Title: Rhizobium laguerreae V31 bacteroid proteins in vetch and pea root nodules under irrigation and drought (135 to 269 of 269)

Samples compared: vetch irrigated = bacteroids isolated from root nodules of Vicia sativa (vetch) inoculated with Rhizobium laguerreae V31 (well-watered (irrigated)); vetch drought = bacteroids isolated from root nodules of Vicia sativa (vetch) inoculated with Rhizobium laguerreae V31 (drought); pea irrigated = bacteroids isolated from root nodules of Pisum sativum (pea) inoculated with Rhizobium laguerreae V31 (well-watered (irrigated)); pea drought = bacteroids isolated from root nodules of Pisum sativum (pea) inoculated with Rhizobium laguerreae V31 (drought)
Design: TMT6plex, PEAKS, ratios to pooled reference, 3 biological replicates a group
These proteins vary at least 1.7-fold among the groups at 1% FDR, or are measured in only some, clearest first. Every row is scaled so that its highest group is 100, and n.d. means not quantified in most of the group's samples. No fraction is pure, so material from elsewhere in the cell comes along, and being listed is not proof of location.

S2V31_2748_contig_27_chr (HflC_protein): vetch irrigated = 93, vetch drought = 100, pea irrigated = 54, pea drought = 59; S2V31_1474_contig_12_chr (Cysteine_synthase_EC_2.5.1.47): vetch irrigated = 47, vetch drought = 51, pea irrigated = 100, pea drought = 94; S2V31_1372_contig_12_chr (2_3_4_5-tetrahydropyridine-2_6-dicarboxylate_N-succinyltransferase_EC_2.3.1.117): vetch irrigated = 52, vetch drought = 46, pea irrigated = 100, pea drought = 78; S2V31_3225_contig_3_chr (Beta-ureidopropionase_EC_3.5.1.6): vetch irrigated = 48, vetch drought = 48, pea irrigated = 100, pea drought = 93; S2V31_1738_contig_12_chr (Enoyl-_acyl-carrier-protein_reductase_NADH_EC_1.3.1.9_02): vetch irrigated = 56, vetch drought = 55, pea irrigated = 100, pea drought = 96; S2V31_2093_contig_14_chr (Uncharacterized_protein_EC-HemY_in_Proteobacteria_unrelated_to_HemY-type_PPO_in_GramPositives): vetch irrigated = 85, vetch drought = 100, pea irrigated = 52, pea drought = 56; S2V31_2576_contig_2_chr (Cystathionine_beta-synthase_EC_4.2.1.22): vetch irrigated = 48, vetch drought = 46, pea irrigated = 100, pea drought = 83; S2V31_3528_contig_5_chr (hypothetical_protein_1018): vetch irrigated = 100, vetch drought = 98, pea irrigated = 57, pea drought = 53; S2V31_2071_contig_14_chr (Succinate_dehydrogenase_flavoprotein_subunit_EC_1.3.5.1_01): vetch irrigated = 86, vetch drought = 100, pea irrigated = 54, pea drought = 58.
S2V31_2490_contig_2_chr (Methylenetetrahydrofolate--tRNA-_uracil-5-_-methyltransferase_TrmFO_EC_2.1.1.74): vetch irrigated = 55, vetch drought = 54, pea irrigated = 100, pea drought = 94; S2V31_5487_contig_34_P1 (Nitrogenase_FeMo-cofactor_synthesis_FeS_core_scaffold_and_assembly_protein_NifB): vetch irrigated = 97, vetch drought = 100, pea irrigated = 55, pea drought = 66; S2V31_1308_contig_12_chr (Fructose_ABC_transporter_permease_component_FrcC): vetch irrigated = 94, vetch drought = 100, pea irrigated = 55, pea drought = 56; S2V31_1227_contig_12_chr (FIG00450254_hypothetical_protein): vetch irrigated = 100, vetch drought = 99, pea irrigated = 51, pea drought = 56; S2V31_4336_contig_6_chr (ABC_transporter_involved_in_resistance_to_organic_solvents_substrate-binding_protein_2): vetch irrigated = 87, vetch drought = 100, pea irrigated = 55, pea drought = 63; S2V31_2099_contig_14_chr (Inorganic_pyrophosphatase_EC_3.6.1.1): vetch irrigated = 64, vetch drought = 50, pea irrigated = 100, pea drought = 98; S2V31_2501_contig_2_chr (Seryl-tRNA_synthetase_EC_6.1.1.11): vetch irrigated = 59, vetch drought = 53, pea irrigated = 100, pea drought = 94; S2V31_2486_contig_2_chr (hypothetical_protein_0724): vetch irrigated = 96, vetch drought = 100, pea irrigated = 49, pea drought = 59; S2V31_4631_contig_7_chr (Luciferase-like_monooxygenase_YhbW): vetch irrigated = 50, vetch drought = 55, pea irrigated = 100, pea drought = 86.
S2V31_3814_contig_6_chr (hypothetical_protein_1074): vetch irrigated = 88, vetch drought = 100, pea irrigated = 51, pea drought = 58; S2V31_7431_contig_22_P5 (Glucose-fructose_oxidoreductase_EC_1.1.99.28_03): vetch irrigated = 59, vetch drought = 54, pea irrigated = 100, pea drought = 95; S2V31_1739_contig_12_chr (3-oxoacyl-_acyl-carrier-protein_synthase_KASI_EC_2.3.1.41): vetch irrigated = 56, vetch drought = 52, pea irrigated = 100, pea drought = 89; S2V31_1413_contig_12_chr (NifU-like_protein): vetch irrigated = 50, vetch drought = 44, pea irrigated = 100, pea drought = 79; S2V31_0041_contig_1_chr (Oxidoreductase_01): vetch irrigated = 53, vetch drought = 61, pea irrigated = 96, pea drought = 100; S2V31_4827_contig_7_chr (beta-galactosidase_EC_3.2.1.23_04): vetch irrigated = 55, vetch drought = 51, pea irrigated = 100, pea drought = 97; S2V31_2336_contig_2_chr (Pyruvate_dehydrogenase_E1_component_beta_subunit_EC_1.2.4.1): vetch irrigated = 94, vetch drought = 100, pea irrigated = 55, pea drought = 53; S2V31_4537_contig_6_chr (Methionyl-tRNA_synthetase_EC_6.1.1.10_02): vetch irrigated = 59, vetch drought = 50, pea irrigated = 100, pea drought = 84; S2V31_4157_contig_6_chr (Inosine-uridine_preferring_nucleoside_hydrolase_EC_3.2.2.1_02): vetch irrigated = 53, vetch drought = 51, pea irrigated = 100, pea drought = 87.
S2V31_3475_contig_43_chr (Adenylate_kinase_EC_2.7.4.3): vetch irrigated = 50, vetch drought = 38, pea irrigated = 100, pea drought = 81; S2V31_3485_contig_43_chr (LSU_ribosomal_protein_L5p_L11e): vetch irrigated = 100, vetch drought = 96, pea irrigated = 56, pea drought = 55; S2V31_7217_contig_30_P4 (Oxidoreductase_short-chain_dehydrogenase_reductase_family_52): vetch irrigated = 57, vetch drought = 59, pea irrigated = 100, pea drought = 98; S2V31_1907_contig_14_chr (Peptide_chain_release_factor_1): vetch irrigated = 58, vetch drought = 51, pea irrigated = 100, pea drought = 85; S2V31_4206_contig_6_chr (Efflux_ABC_transporter_ATP-binding_protein_02): vetch irrigated = 94, vetch drought = 100, pea irrigated = 48, pea drought = 56; S2V31_1439_contig_12_chr (Enoyl-CoA_hydratase_EC_4.2.1.17_degradation_of_branched-chain_amino_acids_and_alpha-keto_acids): vetch irrigated = 62, vetch drought = 55, pea irrigated = 100, pea drought = 96; S2V31_1482_contig_12_chr (DNA_polymerase_III_beta_subunit_EC_2.7.7.7): vetch irrigated = 58, vetch drought = 56, pea irrigated = 100, pea drought = 98; S2V31_3400_contig_39_chr (3-isopropylmalate_dehydratase_large_subunit_EC_4.2.1.33): vetch irrigated = 61, vetch drought = 53, pea irrigated = 100, pea drought = 93; S2V31_0866_contig_1_chr (DNA_topoisomerase_IV_subunit_A_EC_5.99.1.3): vetch irrigated = 95, vetch drought = 100, pea irrigated = 54, pea drought = 55.
S2V31_3504_contig_49_chr (LSU_ribosomal_protein_L1p_L10Ae): vetch irrigated = 100, vetch drought = 97, pea irrigated = 57, pea drought = 58; S2V31_4422_contig_6_chr (Iron-sulfur_cluster_assembly_protein_SufD): vetch irrigated = 53, vetch drought = 55, pea irrigated = 100, pea drought = 94; S2V31_2922_contig_3_chr (Dehydrogenases_with_different_specificities_related_to_short-chain_alcohol_dehydrogenases_03): vetch irrigated = 55, vetch drought = 52, pea irrigated = 100, pea drought = 92; S2V31_0152_contig_1_chr (Exodeoxyribonuclease_VII_small_subunit_EC_3.1.11.6): vetch irrigated = 100, vetch drought = 98, pea irrigated = 56, pea drought = 54; S2V31_4803_contig_7_chr (D-3-phosphoglycerate_dehydrogenase_EC_1.1.1.95_04): vetch irrigated = 55, vetch drought = 50, pea irrigated = 100, pea drought = 91; S2V31_4821_contig_7_chr (4-hydroxy-2-oxoglutarate_aldolase_EC_4.1.3.16_2-dehydro-3-deoxyphosphogluconate_aldolase_EC_4.1.2.14): vetch irrigated = 54, vetch drought = 42, pea irrigated = 100, pea drought = 83; S2V31_7331_contig_22_P5 (putative_universal_stress_protein): vetch irrigated = 55, vetch drought = 50, pea irrigated = 100, pea drought = 95; S2V31_0067_contig_1_chr (TldE_protein_part_of_TldE_TldD_proteolytic_complex): vetch irrigated = 65, vetch drought = 57, pea irrigated = 100, pea drought = 92; S2V31_7498_contig_22_P5 (Dihydrodipicolinate_synthase_family_05): vetch irrigated = 47, vetch drought = 56, pea irrigated = 100, pea drought = 84.
S2V31_1488_contig_12_chr (NADH-ubiquinone_oxidoreductase_39_KD_subunit_EC_1.6.5.3): vetch irrigated = 92, vetch drought = 100, pea irrigated = 54, pea drought = 64; S2V31_7134_contig_26_P4 (Alkanal_monooxygenase_alpha_chain_EC_1.14.14.3_02): vetch irrigated = 52, vetch drought = 56, pea irrigated = 95, pea drought = 100; S2V31_4271_contig_6_chr (3_4-dihydroxy-2-butanone_4-phosphate_synthase_EC_4.1.99.12): vetch irrigated = 48, vetch drought = 48, pea irrigated = 100, pea drought = 96; S2V31_2344_contig_2_chr (Citrate_synthase_si_EC_2.3.3.1_01): vetch irrigated = 84, vetch drought = 100, pea irrigated = 56, pea drought = 57; S2V31_0134_contig_1_chr (D-2-hydroxyglutarate_dehydrogenase_EC_1.1.99.2): vetch irrigated = 61, vetch drought = 56, pea irrigated = 100, pea drought = 90; S2V31_1387_contig_12_chr (Lipopolysaccharide_ABC_transporter_ATP-binding_protein_LptB): vetch irrigated = 96, vetch drought = 100, pea irrigated = 56, pea drought = 64; S2V31_2200_contig_2_chr (Glutamine_synthetase_type_I_EC_6.3.1.2): vetch irrigated = 87, vetch drought = 100, pea irrigated = 58, pea drought = 58; S2V31_3651_contig_5_chr (3-isopropylmalate_dehydratase_small_subunit_EC_4.2.1.33): vetch irrigated = 65, vetch drought = 46, pea irrigated = 100, pea drought = 83; S2V31_4729_contig_7_chr (Protein_QmcA_possibly_involved_in_integral_membrane_quality_control): vetch irrigated = 86, vetch drought = 100, pea irrigated = 57, pea drought = 63.
S2V31_0808_contig_1_chr (SSU_ribosomal_protein_S18p_SSU_ribosomal_protein_S18p_zinc-independent): vetch irrigated = 100, vetch drought = 86, pea irrigated = 56, pea drought = 59; S2V31_4179_contig_6_chr (6-phosphogluconate_dehydrogenase_decarboxylating_EC_1.1.1.44_01): vetch irrigated = 63, vetch drought = 57, pea irrigated = 100, pea drought = 94; S2V31_4172_contig_6_chr (3-oxoacyl-_acyl-carrier-protein_synthase_KASII_EC_2.3.1.179_04): vetch irrigated = 57, vetch drought = 59, pea irrigated = 100, pea drought = 88; S2V31_4619_contig_7_chr (Tol-Pal_system_protein_TolQ): vetch irrigated = 94, vetch drought = 100, pea irrigated = 54, pea drought = 59; S2V31_0879_contig_1_chr (Serine_hydroxymethyltransferase_EC_2.1.2.1): vetch irrigated = 55, vetch drought = 49, pea irrigated = 100, pea drought = 77; S2V31_0122_contig_1_chr (Phosphoribosylamine--glycine_ligase_EC_6.3.4.13): vetch irrigated = 53, vetch drought = 53, pea irrigated = 100, pea drought = 88; S2V31_5792_contig_4_P1 (3-methyl-2-oxobutanoate_hydroxymethyltransferase_EC_2.1.2.11_01): vetch irrigated = 93, vetch drought = 100, pea irrigated = 55, pea drought = 64; S2V31_4357_contig_6_chr (Two-component_system_sensor_histidine_kinase_12): vetch irrigated = 98, vetch drought = 100, pea irrigated = 59, pea drought = 57; S2V31_4425_contig_6_chr (Iron-sulfur_cluster_assembly_iron_binding_protein_SufA): vetch irrigated = 55, vetch drought = 51, pea irrigated = 100, pea drought = 87.
S2V31_2063_contig_14_chr (2-oxoglutarate_dehydrogenase_E1_component_EC_1.2.4.2): vetch irrigated = 85, vetch drought = 100, pea irrigated = 58, pea drought = 57; S2V31_0097_contig_1_chr (ATP_synthase_F0_sector_subunit_b_EC_3.6.3.14_02): vetch irrigated = 96, vetch drought = 100, pea irrigated = 57, pea drought = 64; S2V31_0218_contig_1_chr (Diguanylate_cyclase_phosphodiesterase_domain_2_EAL): vetch irrigated = 87, vetch drought = 100, pea irrigated = 57, pea drought = 66; S2V31_3484_contig_43_chr (SSU_ribosomal_protein_S14p_S29e_SSU_ribosomal_protein_S14p_S29e_zinc-independent): vetch irrigated = 100, vetch drought = 85, pea irrigated = 54, pea drought = 58; S2V31_3490_contig_43_chr (LSU_ribosomal_protein_L16p_L10e): vetch irrigated = 100, vetch drought = 96, pea irrigated = 52, pea drought = 52; S2V31_3208_contig_3_chr (NAD-dependent_dihydropyrimidine_dehydrogenase_subunit_PreA_EC_1.3.1.1): vetch irrigated = 97, vetch drought = 100, pea irrigated = 55, pea drought = 51; S2V31_4664_contig_7_chr (Uncharacterized_MFS-type_transporter_30): vetch irrigated = 83, vetch drought = 100, pea irrigated = 47, pea drought = 49; S2V31_0083_contig_1_chr (2-dehydro-3-deoxyphosphogalactonate_aldolase_EC_4.1.2.21): vetch irrigated = 59, vetch drought = 53, pea irrigated = 93, pea drought = 100; S2V31_0534_contig_1_chr (Organic_hydroperoxide_resistance_protein_01): vetch irrigated = 49, vetch drought = 39, pea irrigated = 100, pea drought = 82.
S2V31_3653_contig_5_chr (3-isopropylmalate_dehydrogenase_EC_1.1.1.85): vetch irrigated = 62, vetch drought = 56, pea irrigated = 100, pea drought = 87; S2V31_4203_contig_6_chr (Putative_oxidoreductase_05): vetch irrigated = 64, vetch drought = 55, pea irrigated = 100, pea drought = 91; S2V31_3159_contig_3_chr (Capsule_polysaccharide_export_protein_01): vetch irrigated = 97, vetch drought = 100, pea irrigated = 55, pea drought = 65; S2V31_4475_contig_6_chr (Phosphoribosyl-AMP_cyclohydrolase_EC_3.5.4.19): vetch irrigated = 55, vetch drought = 45, pea irrigated = 100, pea drought = 85; S2V31_2875_contig_3_chr (2-amino-3-ketobutyrate_coenzyme_A_ligase_EC_2.3.1.29): vetch irrigated = 58, vetch drought = 54, pea irrigated = 100, pea drought = 98; S2V31_0828_contig_1_chr (D-galactose_1-dehydrogenase_EC_1.1.1.48): vetch irrigated = 62, vetch drought = 54, pea irrigated = 100, pea drought = 79; S2V31_1732_contig_12_chr (Ribosome-binding_factor_A): vetch irrigated = 67, vetch drought = 58, pea irrigated = 98, pea drought = 100; S2V31_2354_contig_2_chr (Ribosome_recycling_factor): vetch irrigated = 53, vetch drought = 45, pea irrigated = 100, pea drought = 89; S2V31_5744_contig_4_P1 (hypothetical_protein_1647): vetch irrigated = 52, vetch drought = 64, pea irrigated = 98, pea drought = 100.
S2V31_1785_contig_12_chr (3-phosphoshikimate_1-carboxyvinyltransferase_EC_2.5.1.19_02): vetch irrigated = 52, vetch drought = 47, pea irrigated = 92, pea drought = 100; S2V31_4790_contig_7_chr (TPR_domain_protein_03): vetch irrigated = 100, vetch drought = 80, pea irrigated = 54, pea drought = 58; S2V31_2069_contig_14_chr (lipoprotein_Omp19): vetch irrigated = 100, vetch drought = 58, pea irrigated = 68, pea drought = 49; S2V31_3025_contig_3_chr (Oligopeptide_ABC_transporter_ATP-binding_protein_OppF_TC_3.A.1.5.1): vetch irrigated = 95, vetch drought = 100, pea irrigated = 57, pea drought = 61; S2V31_5625_contig_4_P1 (D-erythrulose_4-phosphate_isomerase_EC_5.3.1.34): vetch irrigated = 59, vetch drought = 43, pea irrigated = 100, pea drought = 83; S2V31_1564_contig_12_chr (Stress_response_diiron-containing_protein_YciF): vetch irrigated = 58, vetch drought = 89, pea irrigated = 53, pea drought = 100; S2V31_3142_contig_3_chr (Polysaccharide_pyruvyl_transferase_EpsO): vetch irrigated = 100, vetch drought = 80, pea irrigated = 57, pea drought = 61; S2V31_1438_contig_12_chr (SSU_ribosomal_protein_S20p): vetch irrigated = 100, vetch drought = 84, pea irrigated = 57, pea drought = 64; S2V31_1912_contig_14_chr (FIG147869_Carbon-nitrogen_hydrolase_Aliphatic_amidase_AmiE_EC_3.5.1.4): vetch irrigated = 62, vetch drought = 54, pea irrigated = 100, pea drought = 74.
S2V31_3397_contig_39_chr (Two-component_transcriptional_response_regulator_LuxR_family_09): vetch irrigated = 56, vetch drought = 52, pea irrigated = 100, pea drought = 92; S2V31_4214_contig_6_chr (Nicotinate-nucleotide--dimethylbenzimidazole_phosphoribosyltransferase_EC_2.4.2.21): vetch irrigated = 66, vetch drought = 58, pea irrigated = 100, pea drought = 81; S2V31_3622_contig_5_chr (LSU_ribosomal_protein_L27p): vetch irrigated = 100, vetch drought = 82, pea irrigated = 59, pea drought = 57; S2V31_0034_contig_1_chr (hypothetical_protein_0013): vetch irrigated = 98, vetch drought = 100, pea irrigated = 56, pea drought = 77; S2V31_1849_contig_13_chr (RidA_YER057c_UK114_superfamily_group_2_YoaB-like_protein_01): vetch irrigated = 67, vetch drought = 48, pea irrigated = 100, pea drought = 83; S2V31_0796_contig_1_chr (Cysteinyl-tRNA_synthetase_EC_6.1.1.16): vetch irrigated = 60, vetch drought = 57, pea irrigated = 100, pea drought = 91; S2V31_1670_contig_12_chr (Lipid_A_export_permease_ATP-binding_protein_MsbA_01): vetch irrigated = 89, vetch drought = 100, pea irrigated = 52, pea drought = 57; S2V31_3483_contig_43_chr (SSU_ribosomal_protein_S8p_S15Ae): vetch irrigated = 100, vetch drought = 86, pea irrigated = 63, pea drought = 55; S2V31_2384_contig_2_chr (hypothetical_protein_0667): vetch irrigated = 98, vetch drought = 100, pea irrigated = 43, pea drought = 47.
S2V31_4171_contig_6_chr (3-oxoacyl-_acyl-carrier-protein_synthase_KASII_EC_2.3.1.179_03): vetch irrigated = 64, vetch drought = 58, pea irrigated = 100, pea drought = 91; S2V31_4492_contig_6_chr (Triosephosphate_isomerase_EC_5.3.1.1): vetch irrigated = 63, vetch drought = 54, pea irrigated = 100, pea drought = 83; S2V31_1969_contig_14_chr (LSU_ribosomal_protein_L28p_LSU_ribosomal_protein_L28p_zinc-independent): vetch irrigated = 100, vetch drought = 86, pea irrigated = 56, pea drought = 65; S2V31_2892_contig_3_chr (Transcription_elongation_factor_GreA): vetch irrigated = 63, vetch drought = 51, pea irrigated = 100, pea drought = 80; S2V31_7333_contig_22_P5 (hypothetical_protein_2149): vetch irrigated = 68, vetch drought = 54, pea irrigated = 91, pea drought = 100; S2V31_6009_contig_19_P2 (beta-N-acetylglucosaminidase_EC_3.2.1.52_03): vetch irrigated = 54, vetch drought = 51, pea irrigated = 92, pea drought = 100; S2V31_6504_contig_19_P3 (beta-N-acetylglucosaminidase_EC_3.2.1.52_05): vetch irrigated = 54, vetch drought = 51, pea irrigated = 92, pea drought = 100; S2V31_3183_contig_3_chr (Trehalose_utilization_protein_ThuA_01): vetch irrigated = 53, vetch drought = 51, pea irrigated = 100, pea drought = 98; S2V31_2217_contig_2_chr (Galactofuranose_ABC_transporter_substrate-binding_protein): vetch irrigated = 59, vetch drought = 56, pea irrigated = 82, pea drought = 100.
S2V31_4776_contig_7_chr (Phosphoglucomutase_EC_5.4.2.2): vetch irrigated = 60, vetch drought = 52, pea irrigated = 100, pea drought = 84; S2V31_5162_contig_16_P1 (Heat_shock_protein_10_kDa_family_chaperone_GroES_04): vetch irrigated = 63, vetch drought = 49, pea irrigated = 100, pea drought = 78; S2V31_5439_contig_34_P1 (hypothetical_protein_1537): vetch irrigated = 79, vetch drought = 100, pea irrigated = 48, pea drought = 59; S2V31_5535_contig_34_P1 (Cytochrome_c_oxidase_cbb3-type_subunit_CcoP_EC_1.9.3.1): vetch irrigated = 86, vetch drought = 100, pea irrigated = 55, pea drought = 74; S2V31_1735_contig_12_chr (SSU_ribosomal_protein_S15p_S13e): vetch irrigated = 100, vetch drought = 76, pea irrigated = 57, pea drought = 60; S2V31_2040_contig_14_chr (ATP_synthase_delta_chain_EC_3.6.3.14): vetch irrigated = 95, vetch drought = 100, pea irrigated = 57, pea drought = 66; S2V31_3599_contig_5_chr (Cyclic_beta-1_2-glucan_synthase_EC_2.4.1.-): vetch irrigated = 80, vetch drought = 100, pea irrigated = 53, pea drought = 57; S2V31_6907_contig_8_P3 (2-keto-3-deoxy-L-fuconate_dehydrogenase_02): vetch irrigated = 68, vetch drought = 56, pea irrigated = 100, pea drought = 93; S2V31_6412_contig_8_P2 (2-keto-3-deoxy-L-fuconate_dehydrogenase_01): vetch irrigated = 68, vetch drought = 56, pea irrigated = 100, pea drought = 93.
S2V31_2316_contig_2_chr (D-alanine_aminotransferase_EC_2.6.1.21): vetch irrigated = 91, vetch drought = 100, pea irrigated = 60, pea drought = 55; S2V31_3551_contig_5_chr (Glucosamine-6-phosphate_deaminase_isomerizing_alternative_EC_3.5.99.6_02): vetch irrigated = 69, vetch drought = 57, pea irrigated = 100, pea drought = 87; S2V31_2450_contig_2_chr (Aspartate_aminotransferase_EC_2.6.1.1_01): vetch irrigated = 100, vetch drought = 93, pea irrigated = 56, pea drought = 60; S2V31_4563_contig_7_chr (Putative_phosphoribosylaminoimidazole-succinocarboxamide_synthase_2_SAICAR_synthetase_2): vetch irrigated = 62, vetch drought = 53, pea irrigated = 100, pea drought = 79; S2V31_7639_contig_36_P5 (MBL-fold_metallohydrolase_SPO0683): vetch irrigated = 57, vetch drought = 54, pea irrigated = 100, pea drought = 95; S2V31_3481_contig_43_chr (LSU_ribosomal_protein_L18p_L5e): vetch irrigated = 100, vetch drought = 84, pea irrigated = 60, pea drought = 58; S2V31_2881_contig_3_chr (Transamidase_GatB_domain_protein): vetch irrigated = 67, vetch drought = 55, pea irrigated = 100, pea drought = 96; S2V31_3182_contig_3_chr (Oxidoreductase_06): vetch irrigated = 57, vetch drought = 53, pea irrigated = 100, pea drought = 93; S2V31_2934_contig_3_chr (FIG018229_hypothetical_protein): vetch irrigated = 100, vetch drought = 88, pea irrigated = 55, pea drought = 65.
S2V31_1740_contig_12_chr (3-hydroxyacyl-_acyl-carrier-protein_dehydratase_FabA_form_EC_4.2.1.59_Trans-2-decenoyl-_acyl-carrier-protein_isomerase_EC_5.3.3.14): vetch irrigated = 69, vetch drought = 53, pea irrigated = 100, pea drought = 81; S2V31_3621_contig_5_chr (LSU_ribosomal_protein_L21p): vetch irrigated = 100, vetch drought = 82, pea irrigated = 64, pea drought = 58; S2V31_0880_contig_1_chr (Ribonucleotide_reductase_transcriptional_regulator_NrdR): vetch irrigated = 100, vetch drought = 94, pea irrigated = 60, pea drought = 53; S2V31_1963_contig_14_chr (Biosynthetic_Aromatic_amino_acid_aminotransferase_beta_EC_2.6.1.57_02): vetch irrigated = 61, vetch drought = 55, pea irrigated = 100, pea drought = 91; S2V31_0684_contig_1_chr (Two-component_system_sensor_histidine_kinase_SMc02367): vetch irrigated = 80, vetch drought = 100, pea irrigated = 57, pea drought = 66; S2V31_0478_contig_1_chr (Sulfate_adenylyltransferase_subunit_1_EC_2.7.7.4): vetch irrigated = 53, vetch drought = 52, pea irrigated = 100, pea drought = 89; S2V31_0813_contig_1_chr (Acyl_carrier_protein_01): vetch irrigated = 68, vetch drought = 53, pea irrigated = 100, pea drought = 86; S2V31_1443_contig_12_chr (Putative_Histidine_ammonia-lyase_EC_4.3.1.3_Putative_Allantokinase): vetch irrigated = 49, vetch drought = 64, pea irrigated = 100, pea drought = 60; S2V31_1334_contig_12_chr (D-amino_acid_dehydrogenase_EC_1.4.99.6_01): vetch irrigated = 90, vetch drought = 100, pea irrigated = 58, pea drought = 68.